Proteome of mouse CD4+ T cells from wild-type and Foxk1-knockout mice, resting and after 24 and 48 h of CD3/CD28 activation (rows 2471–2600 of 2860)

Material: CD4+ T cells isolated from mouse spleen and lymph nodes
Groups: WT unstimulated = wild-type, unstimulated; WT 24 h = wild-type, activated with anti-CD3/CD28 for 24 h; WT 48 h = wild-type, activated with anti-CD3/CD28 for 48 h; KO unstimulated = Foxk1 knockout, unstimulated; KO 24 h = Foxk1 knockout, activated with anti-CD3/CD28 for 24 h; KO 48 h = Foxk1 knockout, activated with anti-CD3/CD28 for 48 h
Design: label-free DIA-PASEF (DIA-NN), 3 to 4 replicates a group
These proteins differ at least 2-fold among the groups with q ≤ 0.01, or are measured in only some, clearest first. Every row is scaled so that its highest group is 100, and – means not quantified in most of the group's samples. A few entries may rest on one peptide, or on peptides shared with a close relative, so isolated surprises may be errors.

Stat2 Signal transducer and activator of transcription; WT unstimulated = 96, WT 24 h = 60, WT 48 h = 50, KO unstimulated = 100, KO 24 h = 76, KO 48 h = 46
Rpl39 Large ribosomal subunit protein eL39; WT unstimulated = 45, WT 24 h = 66, WT 48 h = 100, KO unstimulated = 39, KO 24 h = 46, KO 48 h = 83
Mob4 MOB-like protein phocein; WT unstimulated = 100, WT 24 h = 53, WT 48 h = 48, KO unstimulated = 85, KO 24 h = 46, KO 48 h = 51
Snupn Snurportin-1; WT unstimulated = 48, WT 24 h = 70, WT 48 h = 100, KO unstimulated = 54, KO 24 h = 75, KO 48 h = 84
Bsdc1 BSD domain-containing protein 1; WT unstimulated = 90, WT 24 h = 65, WT 48 h = 39, KO unstimulated = 100, KO 24 h = 80, KO 48 h = 50
2700097O09Rik RIKEN cDNA 2700097O09 gene; WT unstimulated = 55, WT 24 h = 99, WT 48 h = 100, KO unstimulated = 47, KO 24 h = 92, KO 48 h = 76
Zmat3 Zinc finger matrin-type protein 3; WT unstimulated = 63, WT 24 h = 64, WT 48 h = 100, KO unstimulated = 47, KO 24 h = 72, KO 48 h = 84
Rab5b Ras-related protein Rab-5B; WT unstimulated = 97, WT 24 h = 91, WT 48 h = 42, KO unstimulated = 92, KO 24 h = 100, KO 48 h = 54
Kcnk10 Potassium channel subfamily K member 10; WT unstimulated = 53, WT 24 h = 100, WT 48 h = 97, KO unstimulated = 52, KO 24 h = 91, KO 48 h = 29
1110059E24Rik RIKEN cDNA 1110059E24 gene; WT unstimulated = 50, WT 24 h = 90, WT 48 h = 100, KO unstimulated = 47, KO 24 h = 85, KO 48 h = 92
Minpp1 Multiple inositol polyphosphate phosphatase 1; WT unstimulated = 41, WT 24 h = 81, WT 48 h = 96, KO unstimulated = 61, KO 24 h = 100, KO 48 h = 87
Abcg1 ATP-binding cassette sub-family G member 1; WT unstimulated = 37, WT 24 h = –, WT 48 h = –, KO unstimulated = 100, KO 24 h = –, KO 48 h = –
Pigx GPI alpha-1,4-mannosyltransferase I, stabilizing subunit; WT unstimulated = 100, WT 24 h = 61, WT 48 h = 91, KO unstimulated = 89, KO 24 h = 33, KO 48 h = 66
Col14a1 Collagen alpha-1(XIV) chain; WT unstimulated = 92, WT 24 h = 35, WT 48 h = 43, KO unstimulated = 100, KO 24 h = 53, KO 48 h = 29
Pabir1 P2R1A-PPP2R2A-interacting phosphatase regulator 1; WT unstimulated = 39, WT 24 h = 74, WT 48 h = 76, KO unstimulated = 61, KO 24 h = 100, KO 48 h = 94
Telo2 Telomere length regulation protein TEL2 homolog; WT unstimulated = 51, WT 24 h = 100, WT 48 h = 96, KO unstimulated = 50, KO 24 h = 100, KO 48 h = 98
Hgh1 Protein HGH1 homolog; WT unstimulated = 57, WT 24 h = 100, WT 48 h = 82, KO unstimulated = 46, KO 24 h = 88, KO 48 h = 93
Tfb2m Dimethyladenosine transferase 2, mitochondrial; WT unstimulated = 31, WT 24 h = 86, WT 48 h = 86, KO unstimulated = 47, KO 24 h = 100, KO 48 h = 91
Tyk2 Non-receptor tyrosine-protein kinase TYK2; WT unstimulated = 99, WT 24 h = 56, WT 48 h = 55, KO unstimulated = 100, KO 24 h = 62, KO 48 h = 50
Cpa3 Mast cell carboxypeptidase A; WT unstimulated = 78, WT 24 h = –, WT 48 h = –, KO unstimulated = 100, KO 24 h = 43, KO 48 h = –
Itgae Integrin alpha-E; WT unstimulated = 63, WT 24 h = 36, WT 48 h = –, KO unstimulated = 100, KO 24 h = 70, KO 48 h = –
Dpysl2 Dihydropyrimidinase-related protein 2; WT unstimulated = 91, WT 24 h = 61, WT 48 h = 53, KO unstimulated = 100, KO 24 h = 58, KO 48 h = 45
Lpgat1 Acyl-CoA:lysophosphatidylglycerol acyltransferase 1; WT unstimulated = 57, WT 24 h = 48, WT 48 h = 68, KO unstimulated = 64, KO 24 h = 62, KO 48 h = 100
Crlf2 Cytokine receptor-like factor 2; WT unstimulated = 44, WT 24 h = 100, WT 48 h = 69, KO unstimulated = 50, KO 24 h = 86, KO 48 h = 72
Twnk Twinkle mtDNA helicase; WT unstimulated = 44, WT 24 h = 70, WT 48 h = 96, KO unstimulated = –, KO 24 h = 84, KO 48 h = 100
Rnasel 2-5A-dependent ribonuclease; WT unstimulated = 100, WT 24 h = –, WT 48 h = –, KO unstimulated = –, KO 24 h = –, KO 48 h = 40
Leprot Leptin receptor gene-related protein; WT unstimulated = 39, WT 24 h = 42, WT 48 h = 82, KO unstimulated = 40, KO 24 h = 54, KO 48 h = 100
Rad54l DNA repair and recombination protein RAD54-like; WT unstimulated = –, WT 24 h = 57, WT 48 h = 100, KO unstimulated = –, KO 24 h = 48, KO 48 h = 88
Dync2i2 Cytoplasmic dynein 2 intermediate chain 2; WT unstimulated = –, WT 24 h = 43, WT 48 h = 79, KO unstimulated = –, KO 24 h = 58, KO 48 h = 100
Znf366 Zinc finger protein 366; WT unstimulated = 97, WT 24 h = 44, WT 48 h = –, KO unstimulated = 100, KO 24 h = 55, KO 48 h = –
Ciao1 Probable cytosolic iron-sulfur protein assembly protein CIAO1; WT unstimulated = 56, WT 24 h = 57, WT 48 h = 100, KO unstimulated = 45, KO 24 h = 55, KO 48 h = 80
Cd28 T-cell-specific surface glycoprotein CD28; WT unstimulated = 52, WT 24 h = 100, WT 48 h = 47, KO unstimulated = 49, KO 24 h = 86, KO 48 h = 56
Commd4 COMM domain-containing protein 4; WT unstimulated = 29, WT 24 h = 72, WT 48 h = 70, KO unstimulated = 31, KO 24 h = 46, KO 48 h = 100
Dnajb12 DnaJ homolog subfamily B member 12; WT unstimulated = 49, WT 24 h = 71, WT 48 h = 82, KO unstimulated = 63, KO 24 h = 77, KO 48 h = 100
Ampd1 AMP deaminase 1; WT unstimulated = 69, WT 24 h = 48, WT 48 h = –, KO unstimulated = 100, KO 24 h = 67, KO 48 h = 33
Acp6 Lysophosphatidic acid phosphatase type 6; WT unstimulated = 90, WT 24 h = 65, WT 48 h = 47, KO unstimulated = 100, KO 24 h = 65, KO 48 h = 52
Pip4p2 Type 2 phosphatidylinositol 4,5-bisphosphate 4-phosphatase; WT unstimulated = 80, WT 24 h = 54, WT 48 h = 47, KO unstimulated = 100, KO 24 h = 57, KO 48 h = 51
Rhof Rho-related GTP-binding protein RhoF; WT unstimulated = 100, WT 24 h = 76, WT 48 h = 49, KO unstimulated = 76, KO 24 h = 69, KO 48 h = 48
Mast4 Microtubule-associated serine/threonine-protein kinase 4; WT unstimulated = 95, WT 24 h = 47, WT 48 h = 36, KO unstimulated = 100, KO 24 h = –, KO 48 h = 44
Ptgr1 Prostaglandin reductase 1; WT unstimulated = 100, WT 24 h = 36, WT 48 h = 49, KO unstimulated = 79, KO 24 h = –, KO 48 h = 41
Sdf2l1 Stromal cell-derived factor 2-like protein 1; WT unstimulated = 49, WT 24 h = 79, WT 48 h = 93, KO unstimulated = 60, KO 24 h = 58, KO 48 h = 100
Pdlim1 PDZ and LIM domain protein 1; WT unstimulated = 98, WT 24 h = 62, WT 48 h = 50, KO unstimulated = 100, KO 24 h = 58, KO 48 h = 58
Btd Biotinidase; WT unstimulated = 100, WT 24 h = 39, WT 48 h = 41, KO unstimulated = 89, KO 24 h = 99, KO 48 h = 55
Ppil1 Peptidyl-prolyl cis-trans isomerase-like 1; WT unstimulated = 36, WT 24 h = 53, WT 48 h = 100, KO unstimulated = 46, KO 24 h = 40, KO 48 h = 84
Ranbp1 Ran-specific GTPase-activating protein; WT unstimulated = 44, WT 24 h = 65, WT 48 h = 100, KO unstimulated = 39, KO 24 h = 50, KO 48 h = 78
A630089N07Rik RIKEN cDNA A630089N07 gene; WT unstimulated = 53, WT 24 h = 70, WT 48 h = 100, KO unstimulated = 48, KO 24 h = 85, KO 48 h = 94
Tmtc3 Protein O-mannosyl-transferase TMTC3; WT unstimulated = 68, WT 24 h = 31, WT 48 h = –, KO unstimulated = 100, KO 24 h = 42, KO 48 h = 43
Ccndbp1 Cyclin-D1-binding protein 1; WT unstimulated = 37, WT 24 h = 61, WT 48 h = 93, KO unstimulated = 57, KO 24 h = 100, KO 48 h = 95
Kif18b Kinesin-like protein KIF18B; WT unstimulated = –, WT 24 h = 63, WT 48 h = 100, KO unstimulated = –, KO 24 h = 47, KO 48 h = 99
Macrod1 ADP-ribose glycohydrolase MACROD1; WT unstimulated = 77, WT 24 h = 48, WT 48 h = 31, KO unstimulated = 100, KO 24 h = 58, KO 48 h = 36
Rere Arginine-glutamic acid dipeptide repeats protein; WT unstimulated = 77, WT 24 h = 33, WT 48 h = 53, KO unstimulated = 100, KO 24 h = 54, KO 48 h = 46
Stard7 StAR-related lipid transfer protein 7, mitochondrial; WT unstimulated = 54, WT 24 h = 93, WT 48 h = 84, KO unstimulated = 49, KO 24 h = 89, KO 48 h = 100
Abhd16a Phosphatidylserine lipase ABHD16A; WT unstimulated = 97, WT 24 h = 60, WT 48 h = 49, KO unstimulated = 100, KO 24 h = 79, KO 48 h = 72
Cnih4 Protein cornichon homolog 4; WT unstimulated = –, WT 24 h = 71, WT 48 h = 84, KO unstimulated = 27, KO 24 h = 97, KO 48 h = 100
Sco2 Protein SCO2 homolog, mitochondrial; WT unstimulated = 49, WT 24 h = 78, WT 48 h = 100, KO unstimulated = 45, KO 24 h = 71, KO 48 h = 80
Cbx1 Chromobox protein homolog 1; WT unstimulated = 100, WT 24 h = 48, WT 48 h = 41, KO unstimulated = 92, KO 24 h = 47, KO 48 h = 36
Bag2 BAG family molecular chaperone regulator 2; WT unstimulated = 47, WT 24 h = 73, WT 48 h = 100, KO unstimulated = 43, KO 24 h = 75, KO 48 h = 94
Gm55359 Predicted gene, 55359; WT unstimulated = 39, WT 24 h = 50, WT 48 h = 94, KO unstimulated = 52, KO 24 h = 57, KO 48 h = 100
Zmiz1 Zinc finger MIZ domain-containing protein 1; WT unstimulated = 68, WT 24 h = 53, WT 48 h = 100, KO unstimulated = 53, KO 24 h = 43, KO 48 h = 78
Cd300a CMRF35-like molecule 8; WT unstimulated = 39, WT 24 h = –, WT 48 h = –, KO unstimulated = 100, KO 24 h = 34, KO 48 h = –
Fmo2 Dimethylaniline monooxygenase [N-oxide-forming] 2; WT unstimulated = 71, WT 24 h = 43, WT 48 h = –, KO unstimulated = 100, KO 24 h = 45, KO 48 h = –
Yod1 Ubiquitin thioesterase OTU1; WT unstimulated = 43, WT 24 h = 46, WT 48 h = 100, KO unstimulated = 29, KO 24 h = 59, KO 48 h = 65
Gimap6 GTPase IMAP family member 6; WT unstimulated = 69, WT 24 h = 64, WT 48 h = 46, KO unstimulated = 67, KO 24 h = 100, KO 48 h = 73
Rhbdd2 Rhomboid domain-containing protein 2; WT unstimulated = 32, WT 24 h = 36, WT 48 h = 61, KO unstimulated = –, KO 24 h = 83, KO 48 h = 100
Tjap1 Tight junction-associated protein 1; WT unstimulated = 73, WT 24 h = 95, WT 48 h = 94, KO unstimulated = 47, KO 24 h = 100, KO 48 h = 94
Slc31a1 High affinity copper uptake protein 1; WT unstimulated = 31, WT 24 h = 88, WT 48 h = 95, KO unstimulated = –, KO 24 h = 62, KO 48 h = 100
Coq8a Atypical kinase COQ8A, mitochondrial; WT unstimulated = 65, WT 24 h = 43, WT 48 h = 39, KO unstimulated = 100, KO 24 h = 73, KO 48 h = 40
Med30 Mediator of RNA polymerase II transcription subunit 30; WT unstimulated = 45, WT 24 h = 85, WT 48 h = 100, KO unstimulated = 49, KO 24 h = 80, KO 48 h = 92
Srp9 Signal recognition particle 9 kDa protein; WT unstimulated = 56, WT 24 h = 76, WT 48 h = 83, KO unstimulated = 45, KO 24 h = 73, KO 48 h = 100
Manf Mesencephalic astrocyte-derived neurotrophic factor; WT unstimulated = 57, WT 24 h = 62, WT 48 h = 100, KO unstimulated = 60, KO 24 h = 45, KO 48 h = 68
4930522L14Rik RIKEN cDNA 4930522L14 gene; WT unstimulated = 53, WT 24 h = 59, WT 48 h = 100, KO unstimulated = 47, KO 24 h = 69, KO 48 h = 87
Rap2a Ras-related protein Rap-2a; WT unstimulated = 86, WT 24 h = 76, WT 48 h = 46, KO unstimulated = 100, KO 24 h = 88, KO 48 h = 40
Rbmxl1 RNA binding motif protein, X-linked-like-1; WT unstimulated = 36, WT 24 h = 100, WT 48 h = 55, KO unstimulated = 92, KO 24 h = 100, KO 48 h = 67
Arhgap26 Rho GTPase-activating protein 26; WT unstimulated = 90, WT 24 h = 40, WT 48 h = 49, KO unstimulated = 100, KO 24 h = 54, KO 48 h = 36
Fam234b Protein FAM234B; WT unstimulated = 38, WT 24 h = 81, WT 48 h = 100, KO unstimulated = –, KO 24 h = 87, KO 48 h = 92
Mrpl30 Large ribosomal subunit protein uL30m; WT unstimulated = 42, WT 24 h = 39, WT 48 h = 75, KO unstimulated = 35, KO 24 h = 56, KO 48 h = 100
Commd6 COMM domain-containing protein 6; WT unstimulated = 55, WT 24 h = 72, WT 48 h = 97, KO unstimulated = 38, KO 24 h = 52, KO 48 h = 100
Cnn3 Calponin-3; WT unstimulated = 44, WT 24 h = 78, WT 48 h = 96, KO unstimulated = 46, KO 24 h = 66, KO 48 h = 100
Aldh3b1 Aldehyde dehydrogenase family 3 member B1; WT unstimulated = 63, WT 24 h = –, WT 48 h = –, KO unstimulated = 100, KO 24 h = 33, KO 48 h = –
Smarcd3 SWI/SNF-related matrix-associated actin-dependent regulator of chromatin subfamily D member 3; WT unstimulated = 100, WT 24 h = 72, WT 48 h = 35, KO unstimulated = 91, KO 24 h = 55, KO 48 h = –
Ighv1-81 Immunoglobulin heavy variable 1-81; WT unstimulated = 71, WT 24 h = –, WT 48 h = –, KO unstimulated = 100, KO 24 h = 30, KO 48 h = –
Slc25a4 ADP/ATP translocase 1; WT unstimulated = 45, WT 24 h = 36, WT 48 h = 35, KO unstimulated = 100, KO 24 h = 65, KO 48 h = 48
Maoa Amine oxidase [flavin-containing] A; WT unstimulated = 66, WT 24 h = 58, WT 48 h = 48, KO unstimulated = 100, KO 24 h = 69, KO 48 h = 44
Htra2 Serine protease HTRA2, mitochondrial; WT unstimulated = 99, WT 24 h = 54, WT 48 h = 50, KO unstimulated = 100, KO 24 h = 62, KO 48 h = 59
Chchd2 Coiled-coil-helix-coiled-coil-helix domain-containing protein 2; WT unstimulated = 53, WT 24 h = 98, WT 48 h = 83, KO unstimulated = 50, KO 24 h = 94, KO 48 h = 100
Spc24 Kinetochore protein Spc24; WT unstimulated = –, WT 24 h = 40, WT 48 h = 100, KO unstimulated = –, KO 24 h = –, KO 48 h = 87
Orai1 Calcium release-activated calcium channel protein 1; WT unstimulated = 49, WT 24 h = 92, WT 48 h = 72, KO unstimulated = 52, KO 24 h = 100, KO 48 h = 71
Cdh13 Cadherin-13; WT unstimulated = 52, WT 24 h = 56, WT 48 h = 42, KO unstimulated = 88, KO 24 h = 100, KO 48 h = 44
Ndufa4 Cytochrome c oxidase subunit NDUFA4; WT unstimulated = 69, WT 24 h = 83, WT 48 h = 47, KO unstimulated = 100, KO 24 h = 89, KO 48 h = 70
Cnrip1 CB1 cannabinoid receptor-interacting protein 1; WT unstimulated = 91, WT 24 h = 57, WT 48 h = 31, KO unstimulated = 100, KO 24 h = 64, KO 48 h = 48
Impa1 Inositol monophosphatase 1; WT unstimulated = 100, WT 24 h = 54, WT 48 h = 53, KO unstimulated = 90, KO 24 h = 48, KO 48 h = 40
Coa6 Cytochrome c oxidase assembly factor 6 homolog; WT unstimulated = 48, WT 24 h = 76, WT 48 h = 90, KO unstimulated = 78, KO 24 h = 72, KO 48 h = 100
Vps72 Vacuolar protein sorting-associated protein 72 homolog; WT unstimulated = 100, WT 24 h = 54, WT 48 h = 50, KO unstimulated = 82, KO 24 h = 56, KO 48 h = 48
Rmi1 RecQ-mediated genome instability protein 1; WT unstimulated = 43, WT 24 h = 65, WT 48 h = 100, KO unstimulated = –, KO 24 h = 70, KO 48 h = 81
Terf1 Telomeric repeat-binding factor 1; WT unstimulated = 89, WT 24 h = 32, WT 48 h = 57, KO unstimulated = 100, KO 24 h = 40, KO 48 h = 45
Ndufb8 NADH dehydrogenase [ubiquinone] 1 beta subcomplex subunit 8, mitochondrial; WT unstimulated = 78, WT 24 h = 62, WT 48 h = 40, KO unstimulated = 100, KO 24 h = 76, KO 48 h = 59
Cox7c Cytochrome c oxidase subunit 7C, mitochondrial; WT unstimulated = 62, WT 24 h = 88, WT 48 h = 32, KO unstimulated = 100, KO 24 h = 78, KO 48 h = 57
Myo19 Unconventional myosin-XIX; WT unstimulated = –, WT 24 h = 54, WT 48 h = 100, KO unstimulated = –, KO 24 h = 50, KO 48 h = 75
Golga7 Golgin subfamily A member 7; WT unstimulated = 71, WT 24 h = 100, WT 48 h = 50, KO unstimulated = 91, KO 24 h = 91, KO 48 h = 58
Fam117a Protein FAM117A; WT unstimulated = 100, WT 24 h = 42, WT 48 h = 53, KO unstimulated = 81, KO 24 h = 49, KO 48 h = 41
Ndufb4 NADH dehydrogenase [ubiquinone] 1 beta subcomplex subunit 4; WT unstimulated = 76, WT 24 h = 57, WT 48 h = 43, KO unstimulated = 100, KO 24 h = 66, KO 48 h = 49
Tmem237 Transmembrane protein 237; WT unstimulated = 41, WT 24 h = 69, WT 48 h = 100, KO unstimulated = –, KO 24 h = 69, KO 48 h = 95
Inhca Inhibitor of carbonic anhydrase; WT unstimulated = –, WT 24 h = 44, WT 48 h = –, KO unstimulated = –, KO 24 h = 100, KO 48 h = –
Spcs3 Signal peptidase complex subunit 3; WT unstimulated = 84, WT 24 h = 86, WT 48 h = 42, KO unstimulated = 100, KO 24 h = 74, KO 48 h = 54
Rnf19b E3 ubiquitin-protein ligase RNF19B; WT unstimulated = –, WT 24 h = 47, WT 48 h = 100, KO unstimulated = –, KO 24 h = –, KO 48 h = 92
Psmb9 Proteasome subunit beta type-9; WT unstimulated = 98, WT 24 h = 75, WT 48 h = 45, KO unstimulated = 100, KO 24 h = 65, KO 48 h = 57
Cbx6 Chromobox protein homolog 6; WT unstimulated = 100, WT 24 h = 67, WT 48 h = 69, KO unstimulated = 77, KO 24 h = 57, KO 48 h = 48
Mpo Myeloperoxidase; WT unstimulated = 56, WT 24 h = 63, WT 48 h = 58, KO unstimulated = 100, KO 24 h = 49, KO 48 h = 91
Gng12 Guanine nucleotide-binding protein G(I)/G(S)/G(O) subunit gamma-12; WT unstimulated = 41, WT 24 h = 52, WT 48 h = 81, KO unstimulated = 58, KO 24 h = 40, KO 48 h = 100
Fsaf1 40S small subunit processome assembly factor 1; WT unstimulated = 50, WT 24 h = 74, WT 48 h = 100, KO unstimulated = 46, KO 24 h = 59, KO 48 h = 82
Osbpl10 Oxysterol-binding protein-related protein 10; WT unstimulated = –, WT 24 h = 31, WT 48 h = 71, KO unstimulated = –, KO 24 h = 48, KO 48 h = 100
Dusp5 Dual specificity protein phosphatase; WT unstimulated = 45, WT 24 h = 95, WT 48 h = 86, KO unstimulated = –, KO 24 h = 100, KO 48 h = 83
Ccdc28a Coiled-coil domain-containing 28A; WT unstimulated = 64, WT 24 h = 63, WT 48 h = 44, KO unstimulated = 100, KO 24 h = 100, KO 48 h = 60
Atxn7 Ataxin-7; WT unstimulated = 49, WT 24 h = 78, WT 48 h = 86, KO unstimulated = 51, KO 24 h = 72, KO 48 h = 100
Polr3k DNA-directed RNA polymerase III subunit RPC10; WT unstimulated = 56, WT 24 h = 70, WT 48 h = 100, KO unstimulated = 44, KO 24 h = 42, KO 48 h = 68
Naa40 N-alpha-acetyltransferase 40; WT unstimulated = 43, WT 24 h = 100, WT 48 h = 79, KO unstimulated = 43, KO 24 h = 77, KO 48 h = 78
Mcub Calcium uniporter regulatory subunit MCUb, mitochondrial; WT unstimulated = –, WT 24 h = 38, WT 48 h = 55, KO unstimulated = –, KO 24 h = 61, KO 48 h = 100
Fn3krp Ketosamine-3-kinase; WT unstimulated = 84, WT 24 h = 60, WT 48 h = 45, KO unstimulated = 100, KO 24 h = 66, KO 48 h = 38
Pklr Pyruvate kinase PKLR; WT unstimulated = 100, WT 24 h = –, WT 48 h = –, KO unstimulated = 95, KO 24 h = 37, KO 48 h = 49
Cenpf Centromere protein F; WT unstimulated = 90, WT 24 h = 58, WT 48 h = 92, KO unstimulated = 100, KO 24 h = 46, KO 48 h = 90
Tmem263 Transmembrane protein 263; WT unstimulated = 48, WT 24 h = 87, WT 48 h = 82, KO unstimulated = 58, KO 24 h = 50, KO 48 h = 100
Pfkfb2 6-phosphofructo-2-kinase/fructose-2,6-bisphosphatase 2; WT unstimulated = 100, WT 24 h = 65, WT 48 h = 50, KO unstimulated = 91, KO 24 h = 77, KO 48 h = 57
Akap12 A-kinase anchor protein 12; WT unstimulated = 94, WT 24 h = 46, WT 48 h = 51, KO unstimulated = 100, KO 24 h = 66, KO 48 h = 73
Orc5 Origin recognition complex subunit 5; WT unstimulated = 47, WT 24 h = 83, WT 48 h = 80, KO unstimulated = 47, KO 24 h = 74, KO 48 h = 100
Zwilch Protein zwilch homolog; WT unstimulated = –, WT 24 h = 50, WT 48 h = 94, KO unstimulated = 39, KO 24 h = 35, KO 48 h = 100
Grm1 Metabotropic glutamate receptor 1; WT unstimulated = 31, WT 24 h = 93, WT 48 h = 71, KO unstimulated = 52, KO 24 h = 100, KO 48 h = 79
Dhrs13 Dehydrogenase/reductase SDR family member 13; WT unstimulated = 65, WT 24 h = 73, WT 48 h = 100, KO unstimulated = 45, KO 24 h = 67, KO 48 h = 93
Gprin3 G protein-regulated inducer of neurite outgrowth 3; WT unstimulated = 49, WT 24 h = 49, WT 48 h = 100, KO unstimulated = 45, KO 24 h = 47, KO 48 h = 94
Col12a1 Collagen alpha-1(XII) chain; WT unstimulated = 93, WT 24 h = 46, WT 48 h = –, KO unstimulated = 100, KO 24 h = 56, KO 48 h = –
Ebag9 Receptor-binding cancer antigen expressed on SiSo cells; WT unstimulated = –, WT 24 h = –, WT 48 h = 100, KO unstimulated = –, KO 24 h = 34, KO 48 h = 88